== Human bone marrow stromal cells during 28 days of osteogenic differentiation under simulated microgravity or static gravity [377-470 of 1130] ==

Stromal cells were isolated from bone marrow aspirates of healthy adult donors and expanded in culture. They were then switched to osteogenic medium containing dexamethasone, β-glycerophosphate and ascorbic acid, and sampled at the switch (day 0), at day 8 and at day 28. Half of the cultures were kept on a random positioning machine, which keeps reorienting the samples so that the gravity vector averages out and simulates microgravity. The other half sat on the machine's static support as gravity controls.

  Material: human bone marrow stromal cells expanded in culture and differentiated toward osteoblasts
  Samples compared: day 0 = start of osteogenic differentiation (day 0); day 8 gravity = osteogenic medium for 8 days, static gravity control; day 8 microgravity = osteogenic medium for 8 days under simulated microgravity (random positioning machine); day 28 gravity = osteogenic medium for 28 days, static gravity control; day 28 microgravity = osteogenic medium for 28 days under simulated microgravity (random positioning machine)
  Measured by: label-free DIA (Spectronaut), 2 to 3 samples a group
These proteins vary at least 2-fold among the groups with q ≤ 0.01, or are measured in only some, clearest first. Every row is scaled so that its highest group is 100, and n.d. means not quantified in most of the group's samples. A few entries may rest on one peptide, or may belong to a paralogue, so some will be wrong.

  ACAD8 – Isobutyryl-CoA dehydrogenase, mitochondrial — day 0 = 17, day 8 gravity = 31, day 8 microgravity = 45, day 28 gravity = 45, day 28 microgravity = 100
  TUBB3 – Tubulin beta-3 chain — day 0 = 100, day 8 gravity = 52, day 8 microgravity = 69, day 28 gravity = 25, day 28 microgravity = 47
  KCTD12 – BTB/POZ domain-containing protein KCTD12 — day 0 = 34, day 8 gravity = 100, day 8 microgravity = 92, day 28 gravity = 81, day 28 microgravity = 85
  NR3C1 – Glucocorticoid receptor — day 0 = 100, day 8 gravity = 30, day 8 microgravity = 38, day 28 gravity = 24, day 28 microgravity = n.d.
  FZD1 – Frizzled-1 — day 0 = 100, day 8 gravity = 15, day 8 microgravity = n.d., day 28 gravity = 51, day 28 microgravity = n.d.
  LOX – Protein-lysine 6-oxidase — day 0 = 100, day 8 gravity = 40, day 8 microgravity = 54, day 28 gravity = 27, day 28 microgravity = 23
  GLA – Alpha-galactosidase A — day 0 = 25, day 8 gravity = 80, day 8 microgravity = 70, day 28 gravity = 100, day 28 microgravity = 99
  COL6A2 – Collagen alpha-2(VI) chain — day 0 = 42, day 8 gravity = 19, day 8 microgravity = 20, day 28 gravity = 72, day 28 microgravity = 100
  MED1 – Mediator of RNA polymerase II transcription subunit 1 — day 0 = 100, day 8 gravity = 18, day 8 microgravity = 17, day 28 gravity = 49, day 28 microgravity = 27
  MXRA5 – Matrix-remodeling-associated protein 5 — day 0 = 29, day 8 gravity = 96, day 8 microgravity = 100, day 28 gravity = 82, day 28 microgravity = 85
  IPO4 – Importin-4 — day 0 = 100, day 8 gravity = 35, day 8 microgravity = 49, day 28 gravity = 28, day 28 microgravity = 24
  PDGFRB – Platelet-derived growth factor receptor beta — day 0 = 100, day 8 gravity = 50, day 8 microgravity = 27, day 28 gravity = 81, day 28 microgravity = 67
  KIDINS220 – Kinase D-interacting substrate of 220 kDa — day 0 = 100, day 8 gravity = 65, day 8 microgravity = 22, day 28 gravity = 66, day 28 microgravity = 72
  VCL – Vinculin — day 0 = 33, day 8 gravity = 66, day 8 microgravity = 72, day 28 gravity = 100, day 28 microgravity = 94
  ASAH1 – Acid ceramidase — day 0 = 25, day 8 gravity = 67, day 8 microgravity = 57, day 28 gravity = 100, day 28 microgravity = 96
  LASP1 – LIM and SH3 domain protein 1 — day 0 = 28, day 8 gravity = 60, day 8 microgravity = 79, day 28 gravity = 74, day 28 microgravity = 100
  FKBP10 – Peptidyl-prolyl cis-trans isomerase FKBP10 — day 0 = 100, day 8 gravity = 45, day 8 microgravity = 65, day 28 gravity = 28, day 28 microgravity = 47
  CRYL1 – Lambda-crystallin homolog — day 0 = 27, day 8 gravity = 91, day 8 microgravity = 100, day 28 gravity = 79, day 28 microgravity = 84
  LDHA – L-lactate dehydrogenase A chain — day 0 = 25, day 8 gravity = 94, day 8 microgravity = 100, day 28 gravity = 68, day 28 microgravity = 86
  WNT5A – Protein Wnt-5a — day 0 = 27, day 8 gravity = 100, day 8 microgravity = 77, day 28 gravity = 35, day 28 microgravity = 41
  DPYSL4 – Dihydropyrimidinase-related protein 4 — day 0 = 21, day 8 gravity = 72, day 8 microgravity = 100, day 28 gravity = 30, day 28 microgravity = 62
  RFLNA – Refilin-A — day 0 = 17, day 8 gravity = 100, day 8 microgravity = 96, day 28 gravity = 25, day 28 microgravity = 30
  DDX18 – ATP-dependent RNA helicase DDX18 — day 0 = 100, day 8 gravity = 49, day 8 microgravity = 49, day 28 gravity = 33, day 28 microgravity = 27
  NLGN4X/NLGN4Y/NLGN2 – Neuroligin-4, X-linked — day 0 = 26, day 8 gravity = 35, day 8 microgravity = 41, day 28 gravity = 100, day 28 microgravity = 65
  SLC38A2 – Sodium-coupled neutral amino acid symporter 2 — day 0 = 100, day 8 gravity = 24, day 8 microgravity = n.d., day 28 gravity = 19, day 28 microgravity = 27
  KIAA1191 – Putative monooxygenase p33MONOX — day 0 = 24, day 8 gravity = 79, day 8 microgravity = 90, day 28 gravity = 77, day 28 microgravity = 100
  TUBB1 – Tubulin beta-1 chain — day 0 = 30, day 8 gravity = 100, day 8 microgravity = 61, day 28 gravity = 21, day 28 microgravity = 33
  NSA2 – Ribosome biogenesis protein NSA2 homolog — day 0 = 100, day 8 gravity = 63, day 8 microgravity = n.d., day 28 gravity = 38, day 28 microgravity = 15
  LMNB1 – Lamin-B1 — day 0 = 100, day 8 gravity = 33, day 8 microgravity = 35, day 28 gravity = 37, day 28 microgravity = 42
  TM9SF2 – Transmembrane 9 superfamily member 2 — day 0 = 100, day 8 gravity = 32, day 8 microgravity = 13, day 28 gravity = 40, day 28 microgravity = 19
  AK4 – Adenylate kinase 4, mitochondrial — day 0 = 27, day 8 gravity = 100, day 8 microgravity = 66, day 28 gravity = 98, day 28 microgravity = 69
  WNT5B – Protein Wnt-5b — day 0 = 14, day 8 gravity = 100, day 8 microgravity = 52, day 28 gravity = 45, day 28 microgravity = 48
  NCEH1 – Neutral cholesterol ester hydrolase 1 — day 0 = 100, day 8 gravity = 40, day 8 microgravity = 51, day 28 gravity = 32, day 28 microgravity = 28
  NUP85 – Nuclear pore complex protein Nup85 — day 0 = 25, day 8 gravity = 100, day 8 microgravity = 21, day 28 gravity = 19, day 28 microgravity = 16
  PLXNB1 – Plexin-B1 — day 0 = 17, day 8 gravity = 54, day 8 microgravity = 41, day 28 gravity = 100, day 28 microgravity = 95
  ERAP2 – Endoplasmic reticulum aminopeptidase 2 — day 0 = 100, day 8 gravity = 56, day 8 microgravity = 27, day 28 gravity = 77, day 28 microgravity = 60
  SERPINB2 – Plasminogen activator inhibitor 2 — day 0 = 12, day 8 gravity = 50, day 8 microgravity = 100, day 28 gravity = 12, day 28 microgravity = 42
  IFITM1/IFITM3/IFITM2 – Interferon-induced transmembrane protein 1 — day 0 = 81, day 8 gravity = 37, day 8 microgravity = 25, day 28 gravity = 100, day 28 microgravity = 72
  ADPRH – ADP-ribosylhydrolase ARH1 — day 0 = 28, day 8 gravity = 53, day 8 microgravity = 51, day 28 gravity = 96, day 28 microgravity = 100
  RAB27B/RAB27A – Ras-related protein Rab-27B — day 0 = 100, day 8 gravity = 17, day 8 microgravity = 21, day 28 gravity = 34, day 28 microgravity = 44
  SPNS1 – Protein spinster homolog 1 — day 0 = 100, day 8 gravity = 17, day 8 microgravity = n.d., day 28 gravity = 64, day 28 microgravity = 28
  TGFB1I1 – Transforming growth factor beta-1-induced transcript 1 protein — day 0 = 28, day 8 gravity = 100, day 8 microgravity = 93, day 28 gravity = 88, day 28 microgravity = 93
  TMBIM6 – Transmembrane BAX inhibitor motif containing 6 — day 0 = 73, day 8 gravity = 63, day 8 microgravity = 25, day 28 gravity = 100, day 28 microgravity = 58
  GUSB – Beta-glucuronidase — day 0 = 26, day 8 gravity = 46, day 8 microgravity = 46, day 28 gravity = 82, day 28 microgravity = 100
  SLC36A1 – Proton-coupled amino acid transporter 1 — day 0 = 100, day 8 gravity = 27, day 8 microgravity = n.d., day 28 gravity = 51, day 28 microgravity = 19
  WARS1 – Tryptophan--tRNA ligase, cytoplasmic — day 0 = 100, day 8 gravity = 77, day 8 microgravity = 99, day 28 gravity = 34, day 28 microgravity = 52
  CD109 – CD109 antigen — day 0 = 27, day 8 gravity = 57, day 8 microgravity = 42, day 28 gravity = 60, day 28 microgravity = 100
  BAZ1B – Tyrosine-protein kinase BAZ1B — day 0 = 100, day 8 gravity = 33, day 8 microgravity = 17, day 28 gravity = 42, day 28 microgravity = 26
  MSH2 – DNA mismatch repair protein Msh2 — day 0 = 100, day 8 gravity = 21, day 8 microgravity = 33, day 28 gravity = 43, day 28 microgravity = 36
  SYPL1 – Synaptophysin-like protein 1 — day 0 = 82, day 8 gravity = 61, day 8 microgravity = 33, day 28 gravity = 100, day 28 microgravity = 50
  PTGIS – Prostacyclin synthase — day 0 = 33, day 8 gravity = 56, day 8 microgravity = 73, day 28 gravity = 85, day 28 microgravity = 100
  PARP1 – Poly [ADP-ribose] polymerase 1 — day 0 = 100, day 8 gravity = 27, day 8 microgravity = 28, day 28 gravity = 33, day 28 microgravity = 28
  ATRN – Attractin — day 0 = 100, day 8 gravity = 47, day 8 microgravity = 24, day 28 gravity = 48, day 28 microgravity = 52
  TPST1 – Protein-tyrosine sulfotransferase 1 — day 0 = 100, day 8 gravity = 23, day 8 microgravity = 23, day 28 gravity = 39, day 28 microgravity = 18
  SRRT – Serrate RNA effector molecule homolog — day 0 = 100, day 8 gravity = 22, day 8 microgravity = 24, day 28 gravity = 35, day 28 microgravity = 38
  LUC7L – Putative RNA-binding protein Luc7-like 1 — day 0 = 100, day 8 gravity = 17, day 8 microgravity = n.d., day 28 gravity = 30, day 28 microgravity = n.d.
  COIL – Coilin — day 0 = 100, day 8 gravity = n.d., day 8 microgravity = n.d., day 28 gravity = 34, day 28 microgravity = 23
  PLXDC2 – Plexin domain-containing protein 2 — day 0 = 48, day 8 gravity = 38, day 8 microgravity = 26, day 28 gravity = 100, day 28 microgravity = 70
  CSTF1 – Cleavage stimulation factor subunit 1 — day 0 = 100, day 8 gravity = n.d., day 8 microgravity = n.d., day 28 gravity = 25, day 28 microgravity = 17
  DDR2 – Discoidin domain-containing receptor 2 — day 0 = 100, day 8 gravity = 17, day 8 microgravity = 23, day 28 gravity = 24, day 28 microgravity = 19
  SH3PXD2B – SH3 and PX domain-containing protein 2B — day 0 = 29, day 8 gravity = 70, day 8 microgravity = 52, day 28 gravity = 100, day 28 microgravity = 73
  PRUNE2 – Protein prune homolog 2 — day 0 = 58, day 8 gravity = 38, day 8 microgravity = 21, day 28 gravity = 94, day 28 microgravity = 100
  GALNT2 – Polypeptide N-acetylgalactosaminyltransferase 2 — day 0 = 100, day 8 gravity = 23, day 8 microgravity = 24, day 28 gravity = 32, day 28 microgravity = 15
  ARL6IP5 – PRA1 family protein 3 — day 0 = 38, day 8 gravity = 61, day 8 microgravity = 34, day 28 gravity = 100, day 28 microgravity = 74
  PCNA – Proliferating cell nuclear antigen — day 0 = 100, day 8 gravity = 36, day 8 microgravity = 32, day 28 gravity = 30, day 28 microgravity = 30
  NRP2 – Neuropilin-2 — day 0 = 35, day 8 gravity = 91, day 8 microgravity = 90, day 28 gravity = 77, day 28 microgravity = 100
  LOXL3 – Lysyl oxidase homolog 3 — day 0 = 100, day 8 gravity = 13, day 8 microgravity = n.d., day 28 gravity = 30, day 28 microgravity = 37
  SMARCAD1 – SWI/SNF-related matrix-associated actin-dependent regulator of chromatin subfamily A containing DEAD/H box 1 — day 0 = 100, day 8 gravity = n.d., day 8 microgravity = n.d., day 28 gravity = 24, day 28 microgravity = 21
  KPNA2 – Importin subunit alpha-1 — day 0 = 100, day 8 gravity = 26, day 8 microgravity = 44, day 28 gravity = 35, day 28 microgravity = 30
  KIAA1217 – Sickle tail protein homolog — day 0 = 37, day 8 gravity = 42, day 8 microgravity = 35, day 28 gravity = 100, day 28 microgravity = 80
  LEPR – Leptin receptor — day 0 = 27, day 8 gravity = 72, day 8 microgravity = 38, day 28 gravity = 100, day 28 microgravity = 88
  TMEM168 – Transmembrane protein 168 — day 0 = 100, day 8 gravity = 15, day 8 microgravity = n.d., day 28 gravity = 77, day 28 microgravity = 29
  RALGPS2 – Ras-specific guanine nucleotide-releasing factor RalGPS2 — day 0 = 100, day 8 gravity = 32, day 8 microgravity = 37, day 28 gravity = 27, day 28 microgravity = 35
  MAN2B2 – Epididymis-specific alpha-mannosidase — day 0 = 33, day 8 gravity = 74, day 8 microgravity = 69, day 28 gravity = 72, day 28 microgravity = 100
  HMGB2 – High mobility group protein B2 — day 0 = 100, day 8 gravity = 13, day 8 microgravity = 18, day 28 gravity = 38, day 28 microgravity = 56
  ATP2A2 – Sarcoplasmic/endoplasmic reticulum calcium ATPase 2 — day 0 = 100, day 8 gravity = 58, day 8 microgravity = 31, day 28 gravity = 73, day 28 microgravity = 56
  FUCA1 – Tissue alpha-L-fucosidase — day 0 = 30, day 8 gravity = 75, day 8 microgravity = 76, day 28 gravity = 64, day 28 microgravity = 100
  CYGB – Cytoglobin — day 0 = 36, day 8 gravity = 22, day 8 microgravity = 33, day 28 gravity = 100, day 28 microgravity = 51
  PPP1R13L – RelA-associated inhibitor — day 0 = 29, day 8 gravity = 72, day 8 microgravity = 32, day 28 gravity = 76, day 28 microgravity = 100
  TUSC3 – Dolichyl-diphosphooligosaccharide--protein glycosyltransferase subunit TUSC3 — day 0 = 100, day 8 gravity = 70, day 8 microgravity = 27, day 28 gravity = 76, day 28 microgravity = 51
  MCM6 – DNA replication licensing factor MCM6 — day 0 = 100, day 8 gravity = 16, day 8 microgravity = n.d., day 28 gravity = 33, day 28 microgravity = 25
  STMN2 – Stathmin-2 — day 0 = n.d., day 8 gravity = 14, day 8 microgravity = n.d., day 28 gravity = 100, day 28 microgravity = 68
  UBXN2A – UBX domain-containing protein 2A — day 0 = 100, day 8 gravity = 22, day 8 microgravity = 20, day 28 gravity = 27, day 28 microgravity = 24
  ISLR – Immunoglobulin superfamily containing leucine-rich repeat protein — day 0 = 92, day 8 gravity = 40, day 8 microgravity = 21, day 28 gravity = 100, day 28 microgravity = 91
  FAT1 – Protocadherin Fat 1 — day 0 = 39, day 8 gravity = 100, day 8 microgravity = 24, day 28 gravity = 96, day 28 microgravity = 88
  PPARD – Peroxisome proliferator-activated receptor delta — day 0 = 24, day 8 gravity = 94, day 8 microgravity = 100, day 28 gravity = 83, day 28 microgravity = 87
  PTK2B – Protein-tyrosine kinase 2-beta — day 0 = 33, day 8 gravity = 93, day 8 microgravity = 60, day 28 gravity = 100, day 28 microgravity = 98
  INTS14 – Integrator complex subunit 14 — day 0 = 100, day 8 gravity = n.d., day 8 microgravity = n.d., day 28 gravity = 30, day 28 microgravity = 46
  DDX21 – Nucleolar RNA helicase 2 — day 0 = 100, day 8 gravity = 41, day 8 microgravity = 55, day 28 gravity = 31, day 28 microgravity = 30
  AKAP11 – A-kinase anchor protein 11 — day 0 = 100, day 8 gravity = 16, day 8 microgravity = n.d., day 28 gravity = 33, day 28 microgravity = n.d.
  CD81 – CD81 antigen — day 0 = 46, day 8 gravity = 66, day 8 microgravity = 17, day 28 gravity = 100, day 28 microgravity = 49
  MTARC2 – Mitochondrial amidoxime reducing component 2 — day 0 = 24, day 8 gravity = 63, day 8 microgravity = 42, day 28 gravity = 100, day 28 microgravity = 72
  ALDH4A1 – Delta-1-pyrroline-5-carboxylate dehydrogenase, mitochondrial — day 0 = 34, day 8 gravity = 55, day 8 microgravity = 43, day 28 gravity = 100, day 28 microgravity = 59
  KCNAB2 – Voltage-gated potassium channel subunit beta-2 — day 0 = 18, day 8 gravity = 51, day 8 microgravity = 100, day 28 gravity = 35, day 28 microgravity = 58